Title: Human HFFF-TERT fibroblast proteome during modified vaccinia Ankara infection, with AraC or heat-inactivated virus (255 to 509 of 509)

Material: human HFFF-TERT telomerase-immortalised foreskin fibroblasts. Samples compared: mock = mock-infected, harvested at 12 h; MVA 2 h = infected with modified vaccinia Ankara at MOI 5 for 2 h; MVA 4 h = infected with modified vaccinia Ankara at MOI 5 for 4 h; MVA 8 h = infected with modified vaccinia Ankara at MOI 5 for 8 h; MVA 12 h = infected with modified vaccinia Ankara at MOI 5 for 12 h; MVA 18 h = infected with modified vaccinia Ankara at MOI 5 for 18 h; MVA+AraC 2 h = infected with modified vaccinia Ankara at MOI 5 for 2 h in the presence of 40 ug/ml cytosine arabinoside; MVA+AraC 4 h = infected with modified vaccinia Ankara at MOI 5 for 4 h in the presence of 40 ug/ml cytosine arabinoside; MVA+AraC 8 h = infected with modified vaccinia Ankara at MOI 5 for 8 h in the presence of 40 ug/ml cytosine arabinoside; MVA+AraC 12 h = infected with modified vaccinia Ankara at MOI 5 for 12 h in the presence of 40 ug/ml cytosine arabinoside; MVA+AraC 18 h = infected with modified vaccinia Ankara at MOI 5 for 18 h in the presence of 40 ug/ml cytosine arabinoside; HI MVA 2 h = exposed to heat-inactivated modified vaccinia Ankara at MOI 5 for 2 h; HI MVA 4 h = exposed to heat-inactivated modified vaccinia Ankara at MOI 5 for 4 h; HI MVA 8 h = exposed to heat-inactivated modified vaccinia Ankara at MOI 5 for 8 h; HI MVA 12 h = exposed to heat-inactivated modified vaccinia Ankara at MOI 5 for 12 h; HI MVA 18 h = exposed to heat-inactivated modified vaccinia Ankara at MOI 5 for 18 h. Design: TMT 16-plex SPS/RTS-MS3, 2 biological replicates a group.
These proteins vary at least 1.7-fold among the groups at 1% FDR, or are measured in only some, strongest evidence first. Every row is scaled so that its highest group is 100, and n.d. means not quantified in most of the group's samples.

symbol	mock	MVA 2 h	MVA 4 h	MVA 8 h	MVA 12 h	MVA 18 h	MVA+AraC 2 h	MVA+AraC 4 h	MVA+AraC 8 h	MVA+AraC 12 h	MVA+AraC 18 h	HI MVA 2 h	HI MVA 4 h	HI MVA 8 h	HI MVA 12 h	HI MVA 18 h
FBN2	98	84	52	42	33	40	82	55	42	36	39	100	89	66	51	41
FBXO30	51	49	54	53	52	51	52	55	65	75	88	54	54	55	61	100
RIT1	54	54	53	52	52	63	51	51	61	71	100	51	53	53	56	67
THBS2	87	61	38	30	32	36	57	33	24	26	35	100	94	79	63	76
ENPP2	99	61	48	38	28	38	59	45	45	42	49	100	97	82	67	74
GLG1	100	75	42	35	28	35	70	40	36	37	48	90	86	38	25	18
CHURC1	84	90	93	90	88	75	90	96	100	99	91	90	85	76	73	43
RHPN2	58	60	57	49	45	42	62	61	62	70	100	63	58	44	51	65
DTX3L	30	31	30	29	27	27	31	31	31	31	33	31	31	36	60	100
MTERF3	77	81	84	60	56	43	99	82	47	56	34	100	88	82	73	63
CEP55	92	96	88	82	76	61	100	86	81	71	54	96	85	67	57	45
MMP14	89	89	68	57	47	49	83	66	54	54	60	97	94	87	84	100
CDC42EP3	100	79	65	52	42	36	77	69	54	44	33	95	90	72	69	53
PHC2	97	87	72	65	59	59	83	70	61	59	53	99	100	91	91	86
TSPYL1	98	85	60	42	31	27	83	63	52	56	78	100	90	60	53	78
RRM1	74	97	94	78	66	50	100	98	84	71	60	88	81	72	64	48
MAD2L1BP	85	77	77	61	53	46	81	82	81	86	98	90	85	84	82	100
FANCD2	76	100	91	93	89	56	100	89	76	64	37	96	89	71	56	40
DLC1	83	91	76	69	58	51	85	74	63	59	42	100	92	74	65	58
SVEP1	100	58	42	33	30	29	62	41	34	33	35	86	81	67	59	56
MTCL2	90	92	67	47	42	33	91	68	46	54	42	100	90	87	78	75
TNFRSF1A	100	73	53	39	30	26	71	56	49	51	60	92	88	68	65	92
PHLDA3	97	81	69	57	45	48	81	71	58	50	45	96	100	85	75	90
RFLNB	90	97	76	69	72	62	89	80	66	60	53	100	85	82	71	52
KIF4A	74	89	85	84	87	72	100	84	77	72	55	89	83	71	67	55
PCGF2	97	97	84	80	82	75	95	78	65	59	50	100	97	91	93	89
RPF1	100	93	80	66	53	39	93	79	87	77	94	95	99	83	82	79
ALPK2	95	86	65	56	47	35	74	70	50	46	39	100	90	68	63	51
BGN	99	67	38	34	21	31	69	40	38	35	33	100	82	65	62	56
DHFR	81	96	88	83	75	58	97	91	79	70	52	100	96	84	74	52
NOP9	93	100	86	73	59	56	94	90	85	88	79	95	96	89	92	85
CIT	76	100	92	91	90	76	98	93	89	85	69	95	90	76	67	52
FBN1	100	72	46	37	32	33	72	48	37	32	36	96	88	68	55	59
DNMT1	90	100	91	89	84	66	99	92	84	73	52	100	94	82	75	59
PTN	92	70	56	46	36	39	77	56	48	42	47	82	83	71	76	100
ERAL1	90	100	94	88	81	56	100	94	91	80	57	97	98	93	89	79
PDZRN3	75	68	62	55	52	54	64	64	61	59	56	70	73	69	76	100
TRPC4	100	43	44	45	49	63	46	38	42	56	69	64	61	62	74	90
FADS1	62	71	82	90	84	81	76	87	100	100	88	53	54	50	40	34
RACGAP1	70	95	84	76	70	53	100	90	77	73	58	90	86	69	63	50
KIF23	75	96	89	80	77	58	100	92	78	72	55	97	90	77	69	53
MXRA8	90	92	72	53	43	37	85	71	52	46	46	100	94	78	61	69
GBP1	40	36	39	38	38	39	35	38	41	42	43	37	37	43	68	100
SAMD9	41	36	40	40	41	45	39	41	54	67	76	39	39	48	70	100
NID1	81	72	58	49	33	38	81	57	44	42	46	100	73	60	60	69
RNF181	85	100	84	76	60	41	84	87	78	65	61	92	88	72	60	40
SP100	54	48	46	45	47	49	50	47	47	49	47	49	49	51	71	100
BRCA2	93	85	62	57	43	24	94	67	63	44	39	100	86	72	71	48
UBE2J2	81	100	86	66	59	43	87	82	71	64	52	88	87	79	75	82
GNL3	92	97	92	77	67	56	96	93	88	88	90	100	97	90	84	86
APPBP2	91	81	72	47	34	30	85	76	73	69	68	100	81	65	57	78
UBE2C	84	87	70	65	57	37	90	71	54	42	29	100	89	54	39	35
DCN	100	51	34	27	21	32	50	31	32	30	46	95	68	56	44	57
NFAT5	60	60	58	58	56	61	59	59	61	61	67	59	62	61	69	100
COL18A1	96	91	63	53	45	43	89	64	49	45	43	100	96	85	72	60
CP	29	32	33	41	54	100	35	34	41	45	99	40	50	38	38	53
FANCI	78	99	91	87	83	63	100	88	74	66	44	96	87	70	59	47
TSEN34	95	84	71	58	50	44	84	68	49	48	46	100	97	76	59	62
YTHDF2	97	94	80	66	56	42	95	85	80	66	66	100	98	83	78	71
KNOP1	100	95	82	64	53	53	95	84	81	73	72	96	89	88	90	78
CKS1B	73	94	83	68	68	47	100	84	69	67	50	95	82	73	59	59
REL	50	56	51	52	49	57	51	54	65	70	100	50	52	53	51	62
CDK1	82	100	92	87	84	56	96	90	85	73	55	97	92	82	78	65
POLRMT	93	93	76	64	54	50	88	77	59	59	44	92	100	87	84	71
UBE2L6	46	42	44	43	42	43	45	42	40	40	42	45	46	47	58	100
JUN	35	52	64	66	58	61	52	90	100	91	72	45	44	51	61	62
PTCD1	87	100	76	67	50	48	98	83	69	67	48	95	94	87	76	65
POLR2L	94	81	70	58	51	51	83	69	63	60	60	100	92	80	77	73
IFIT5	50	45	50	51	52	53	48	50	54	59	63	51	50	55	72	100
UBL5	93	92	71	55	45	33	93	75	60	49	42	100	93	76	64	58
IRF2BP2	87	85	70	64	45	45	89	67	67	42	43	100	94	86	78	63
KIF18B	67	64	59	53	52	41	78	57	49	45	26	100	76	70	56	64
OAS3	37	38	38	38	42	41	38	39	38	41	41	36	36	40	54	100
JUNB	31	41	36	27	24	29	39	41	48	58	47	58	60	53	67	100
GBP2	46	36	39	39	38	47	35	36	39	39	48	42	45	45	57	100
OLFML3	100	47	34	28	25	30	44	31	33	36	41	94	77	62	57	65
TTC33	55	46	53	52	52	50	57	57	63	70	100	56	57	44	49	44
GRSF1	94	96	91	78	72	54	97	93	83	73	59	100	97	94	86	69
UBC	90	89	86	76	68	56	86	84	77	71	68	95	90	92	88	100
PAIP2	96	61	45	45	47	49	57	43	52	47	64	96	95	96	96	100
TYMS	72	95	85	79	71	45	100	88	76	66	43	95	83	64	45	36
TERF2IP	61	64	62	61	61	67	62	63	72	80	100	61	58	53	57	57
SMPD1	100	71	73	63	54	44	77	67	54	52	49	92	87	81	67	61
MORC3	58	56	58	60	64	68	57	61	67	77	100	58	57	56	59	63
PDGFRA	73	99	80	63	42	47	95	78	62	51	55	100	92	63	46	38
TGOLN2	97	77	63	48	44	42	76	62	50	49	47	100	89	77	74	53
TMOD2	47	49	45	51	57	100	44	47	48	59	99	46	59	50	50	71
FST	80	72	57	51	50	47	76	53	50	45	53	100	98	82	88	99
APOE	45	54	63	62	100	97	58	75	73	73	95	56	65	60	62	63
PHACTR4	56	55	55	52	53	52	52	51	52	54	50	50	49	51	68	100
SKA3	80	99	93	92	94	67	100	92	95	89	63	91	87	66	61	51
CTSL	100	72	69	60	47	38	78	68	58	53	42	86	83	78	79	66
EFHD1	51	53	49	47	48	32	50	48	47	44	31	48	50	48	50	100
UBE2T	78	85	92	98	91	52	100	97	88	75	48	97	80	62	44	34
LAMC1	100	91	79	71	67	66	91	79	72	63	58	95	91	79	70	52
ANKRD11	83	82	82	64	66	54	87	82	67	50	44	100	87	71	58	45
CD55	42	54	50	49	45	46	47	48	50	51	65	43	45	47	50	100
LRIF1	98	85	66	50	43	35	85	77	67	65	69	80	82	78	87	100
TNFRSF11B	80	69	61	37	41	51	65	55	49	48	51	100	93	79	55	82
KHDC4	71	67	61	59	55	50	69	62	57	55	61	71	70	67	70	100
TGFB1	92	83	59	53	44	51	77	54	49	46	57	95	94	90	87	100
UHRF1	93	96	84	87	86	69	96	84	71	64	51	100	94	80	77	59
CPD	100	95	76	62	47	50	85	74	64	55	57	93	95	90	72	56
RAD18	76	100	88	84	74	61	94	94	86	81	67	94	94	74	60	48
CCDC80	100	73	63	57	47	62	72	64	66	53	60	86	91	87	73	71
CLIP4	100	67	57	45	32	30	69	56	54	48	52	93	82	50	43	49
COL14A1	100	75	67	54	38	44	76	62	53	45	49	87	92	82	65	66
NIFK	100	89	75	61	53	50	84	81	75	74	85	91	90	83	81	80
HELLS	84	95	79	80	63	52	94	78	70	62	44	100	87	68	62	51
TRIM25	92	79	75	73	75	75	79	73	59	49	48	89	89	93	100	98
SLIT2	100	86	74	59	51	52	89	77	65	56	55	94	90	82	76	73
SEMA3C	96	82	71	58	50	57	83	73	69	62	80	99	100	91	66	70
JMJD1C	49	63	61	59	57	50	63	62	81	100	97	63	58	57	52	54
MKRN2	100	74	68	65	68	72	77	60	54	62	68	99	98	87	85	77
CEP63	100	98	78	66	54	47	96	81	71	70	67	100	98	89	80	78
JAK1	92	93	79	59	46	47	92	77	59	53	52	100	88	66	52	64
THBS4	36	42	43	50	61	100	38	39	51	50	96	44	53	46	45	53
COA4	94	98	78	78	66	40	88	85	67	66	58	100	90	76	75	55
GREM1	86	70	62	56	54	58	65	63	57	57	62	76	81	85	82	100
BCL2L13	57	54	53	56	58	57	52	55	59	64	65	51	58	63	74	100
ZNF622	59	53	57	57	58	62	55	60	72	86	100	55	56	59	73	92
IRF2	66	66	62	53	49	34	62	67	64	45	58	71	74	77	93	100
RTF2	98	84	76	67	56	44	89	75	69	61	54	100	92	77	70	58
SENP6	90	88	81	79	54	65	90	94	66	60	47	100	97	77	72	49
SPRY4	73	85	78	68	53	52	88	77	73	66	58	92	100	82	82	75
SERPINB7	100	88	67	66	54	50	98	89	69	67	54	100	88	83	74	66
B2M	59	58	53	49	42	41	55	51	55	53	52	60	54	54	62	100
C3	47	49	53	57	73	100	51	55	61	61	99	52	60	52	55	63
SPAG5	82	96	93	87	84	66	100	93	87	82	62	98	91	76	66	54
POLR2A	100	87	76	62	54	51	91	80	73	71	75	98	91	83	81	86
SERPINF1	38	46	43	47	54	100	42	45	53	51	88	46	55	49	49	59
CD248	86	100	73	63	52	51	81	75	56	49	44	85	90	89	70	71
FBXO28	72	82	98	88	92	93	85	88	83	99	100	96	77	75	58	49
LAP3	57	53	55	56	59	59	54	56	56	57	59	55	55	59	69	100
APOBEC3F	59	55	55	56	52	69	54	57	55	57	64	59	57	58	73	100
NUCB1	100	75	65	52	43	53	73	62	58	56	63	99	97	71	63	56
MFGE8	85	84	69	52	49	53	86	69	54	52	52	100	91	74	74	75
GLT8D1	77	100	78	62	51	64	90	72	64	64	64	78	87	77	59	47
CNP	60	62	63	63	60	66	58	60	60	62	67	59	57	59	72	100
ADAMTS1	96	81	67	58	57	68	76	66	59	66	93	100	96	91	71	99
PIBF1	90	91	83	74	69	62	92	80	65	56	51	100	95	85	76	69
DUSP11	80	62	71	58	52	37	67	73	67	73	100	72	76	74	74	81
MAP3K6	82	92	79	75	62	56	98	79	62	51	44	100	95	72	73	65
FNDC3B	97	100	87	73	55	47	97	93	87	81	77	87	98	86	69	69
SDE2	71	75	67	62	56	53	72	74	76	86	100	71	73	64	72	63
ATP6AP2	99	86	75	54	42	40	97	69	48	40	43	100	88	74	61	69
PRPF18	78	82	81	87	91	82	81	81	88	93	100	82	80	67	62	54
MET	82	100	82	67	59	46	92	85	71	63	52	92	91	76	73	70
USP33	80	82	73	54	41	37	88	67	51	50	56	100	85	77	76	89
FUCA2	94	69	59	50	47	45	68	54	53	58	58	100	85	71	68	62
ZNF593	90	97	86	84	78	54	94	89	90	90	78	100	97	84	78	75
TRIM32	96	84	72	64	60	54	86	69	65	62	53	100	97	86	79	80
RIOK2	61	65	60	55	55	58	63	64	72	81	100	61	61	55	47	48
SERPINE2	87	77	75	62	52	53	80	74	57	57	60	100	94	95	72	95
MRTFA	91	71	62	56	51	47	82	61	64	66	65	87	83	66	69	100
MORF4L2	91	74	63	57	46	45	69	59	54	57	57	100	82	73	64	67
FAT1	83	100	95	92	84	79	96	99	96	93	100	90	86	77	62	49
PRKD2	55	54	54	55	53	52	54	53	50	53	53	53	50	53	69	100
TAP2	53	51	54	54	52	55	50	52	55	56	54	46	49	53	60	100
TRIM56	84	81	76	79	76	83	86	73	55	54	55	89	91	89	98	100
SEMA3A	63	60	60	55	46	56	69	60	73	62	72	74	70	64	65	100
PDCD4	97	50	52	51	43	57	53	47	49	57	71	74	70	71	79	100
HDAC5	100	79	68	65	63	62	76	66	60	50	45	89	92	80	76	70
LOXL2	100	78	68	57	56	59	81	69	60	59	61	95	87	80	79	79
POSTN	47	50	52	64	70	100	47	52	65	64	85	46	54	51	46	57
SHFL	52	47	47	49	53	55	45	47	43	48	46	51	51	52	64	100
FKBP8	100	86	82	73	63	52	89	83	75	67	57	90	91	87	80	71
FIRRM	84	94	87	84	91	77	100	81	76	69	51	94	94	67	58	50
XIAP	91	83	72	55	52	57	95	84	87	83	84	100	100	90	93	81
PPIL2	100	91	80	71	61	56	86	79	71	65	58	89	88	84	76	75
PNPT1	56	60	58	57	55	66	56	58	57	59	67	56	56	59	73	100
CDKN2C	60	60	57	58	60	64	58	56	61	62	63	59	60	67	72	100
COL5A1	100	87	75	55	41	42	87	72	59	47	43	98	91	74	55	56
CPEB2	53	65	62	52	60	55	62	65	72	87	100	59	60	56	63	83
ITGA2	50	62	60	62	56	60	54	60	58	58	66	50	55	61	61	100
CRYAB	69	56	63	58	62	67	58	59	57	64	61	64	60	63	69	100
CTSK	100	73	71	62	49	48	80	68	61	52	49	91	92	81	80	87
TDRD7	57	56	57	57	59	61	56	57	63	66	70	58	58	57	73	100
GPATCH4	95	100	85	77	72	67	87	85	74	63	52	88	95	90	84	75
GOLIM4	80	100	74	61	55	52	82	72	64	58	57	77	90	75	60	50
MARCHF6	100	80	75	59	46	40	89	77	71	66	68	81	86	69	61	58
FNDC3A	57	59	59	59	55	54	61	62	63	64	66	52	56	59	62	100
ADH1B	86	62	69	72	64	97	65	55	64	75	100	72	76	74	75	97
COL6A2	100	72	62	53	49	55	72	62	52	48	60	83	80	77	70	77
PIP5K1A	56	73	64	63	65	64	66	66	74	85	100	60	65	63	66	84
COL6A1	100	74	65	54	48	55	74	65	52	48	61	81	78	77	69	79
RAB9A	57	53	61	62	60	64	62	65	69	73	78	53	61	64	68	100
PLEKHG3	76	100	76	76	67	56	85	86	75	68	58	82	80	75	67	59
CERCAM	95	90	86	81	65	61	93	100	71	53	48	99	99	87	74	56
COL11A1	98	89	82	62	49	47	88	76	63	55	47	100	93	73	59	55
USP53	95	88	85	78	70	64	87	82	76	64	54	95	100	88	78	65
C1orf198	100	84	75	64	59	52	86	77	72	70	67	94	96	87	83	76
SYF2	64	62	55	52	50	48	64	59	65	73	100	68	61	45	47	55
PREPL	100	98	96	94	90	85	97	96	92	89	83	99	91	82	75	57
STK17B	85	83	81	77	76	69	85	83	82	81	100	92	84	66	54	51
FASTKD2	96	100	93	82	68	56	96	96	84	74	69	99	98	93	86	79
NOSIP	78	79	70	59	54	50	100	74	68	65	64	80	77	68	68	60
CASP1	72	54	61	63	62	73	58	59	63	63	77	62	64	70	75	100
CLN5	100	79	76	65	62	56	77	71	68	58	58	85	89	80	73	66
SCO2	62	59	61	60	58	58	62	67	61	59	58	58	64	64	70	100
PRKAR1B	77	96	93	84	78	65	98	92	86	69	50	99	100	94	77	65
DLGAP5	79	96	91	88	86	62	99	96	96	88	64	100	91	71	63	58
SAMHD1	52	49	51	53	55	59	50	51	52	55	60	50	51	56	72	100
CTSB	100	74	64	59	55	55	72	63	61	56	56	97	90	85	81	89
GLRX2	98	86	74	68	56	53	91	74	65	65	64	100	96	85	75	74
NMI	57	57	55	55	52	57	55	54	54	53	54	54	57	57	74	100
MTR	90	97	87	77	67	57	100	94	82	75	62	97	95	74	59	52
COL6A3	100	77	70	60	53	58	75	70	57	54	64	84	84	83	73	77
POLE	68	90	100	83	82	54	94	87	78	77	49	87	95	77	69	48
KNSTRN	83	94	89	84	92	75	100	90	85	86	69	93	87	68	64	50
SOCS6	86	99	82	77	60	56	93	83	79	76	73	99	100	88	78	71
RIPOR2	75	64	61	62	54	52	63	57	59	57	52	71	70	67	78	100
TULP3	93	91	93	93	81	79	100	84	89	91	90	100	91	77	74	58
KIF20A	79	94	90	87	86	73	99	93	89	80	68	100	78	59	53	47
TAF6	95	77	69	63	55	55	84	66	53	51	51	100	93	80	75	65
RBL1	89	100	81	83	80	65	100	88	71	67	50	91	98	79	74	64
TMEM109	100	95	88	79	56	47	84	90	86	66	53	78	92	93	79	81
RRP7A	94	84	91	80	69	56	81	79	70	70	65	100	94	98	81	74
FBLN1	100	80	73	62	56	51	80	71	62	58	57	100	90	83	86	89
SKA1	81	100	78	84	78	56	94	89	81	73	56	91	81	71	63	50
FAM83G	88	82	82	74	75	57	92	93	85	71	57	100	96	92	86	91
RRM2	72	90	94	93	92	53	95	96	100	97	76	96	90	72	65	63
C12orf57	90	90	81	71	64	47	91	81	70	62	55	100	92	78	66	56
TRABD	79	85	81	83	72	56	78	100	71	74	49	90	81	75	72	67
TM9SF2	91	81	81	67	57	69	86	83	67	71	73	92	100	84	71	60
KCTD5	58	55	57	66	64	55	65	67	70	81	100	65	60	49	55	58
PLK1	77	94	78	82	77	60	89	81	72	65	49	100	86	59	59	62
PHYH	100	76	69	59	55	61	78	66	61	57	51	87	82	77	73	64
LTO1	94	86	86	82	83	68	89	90	92	94	100	96	92	81	67	54
EPHA4	52	60	56	52	52	62	55	53	63	82	99	55	52	51	65	100
GPT2	92	88	88	76	66	62	100	81	76	66	51	93	91	87	79	72
SRPK2	73	63	60	60	63	70	61	57	66	71	75	69	70	73	82	100
SLX9	94	97	78	80	74	64	89	74	74	72	57	100	94	84	77	75
LDLR	95	100	79	70	67	64	95	84	74	74	70	95	93	74	68	51
IFI35	54	54	55	54	54	53	54	54	51	52	55	53	54	57	74	100
GINS4	75	100	85	89	83	75	91	87	80	76	57	83	87	70	66	57
TAP1	58	54	51	55	54	56	53	52	56	53	56	51	54	59	72	100
GPCPD1	100	90	93	89	88	95	95	91	90	91	90	94	94	85	75	56
ESPL1	60	100	87	90	79	57	88	82	95	79	68	87	89	71	65	56
PTPN14	90	95	93	93	91	84	98	100	98	92	87	96	96	79	65	54
ASF1A	100	82	81	76	69	60	90	83	83	76	74	88	82	71	61	53
GABARAPL2	83	89	73	61	52	56	88	74	63	57	62	100	86	67	53	59
ZNF845	98	85	73	69	60	58	94	77	57	58	72	100	90	81	81	86
TRAPPC5	78	90	84	72	67	54	87	82	63	66	56	100	91	86	65	56
YME1L1	86	100	88	77	63	56	86	86	77	72	71	78	87	82	71	70
LTBP1	100	84	71	62	57	85	84	80	64	60	80	99	94	87	80	95
MCMBP	89	100	98	99	97	81	99	97	95	96	91	97	97	72	60	54
CDCA8	86	85	77	80	76	62	92	79	74	71	53	100	90	69	61	66
BIRC5	89	89	72	75	65	59	81	76	68	66	54	100	90	73	57	63
ARSK	100	75	69	63	53	60	79	72	62	64	62	95	91	85	92	84
TAPBP	67	65	60	57	54	59	63	59	56	57	57	64	65	65	71	100
ILRUN	69	65	55	57	60	62	70	64	64	67	67	70	74	58	73	100
CCDC71L	99	89	73	65	60	56	76	75	75	78	85	95	100	96	99	98
MED25	88	79	71	74	62	57	81	62	67	65	62	100	92	81	82	94
DIPK2A	57	76	69	72	68	71	72	73	79	83	84	64	68	69	69	100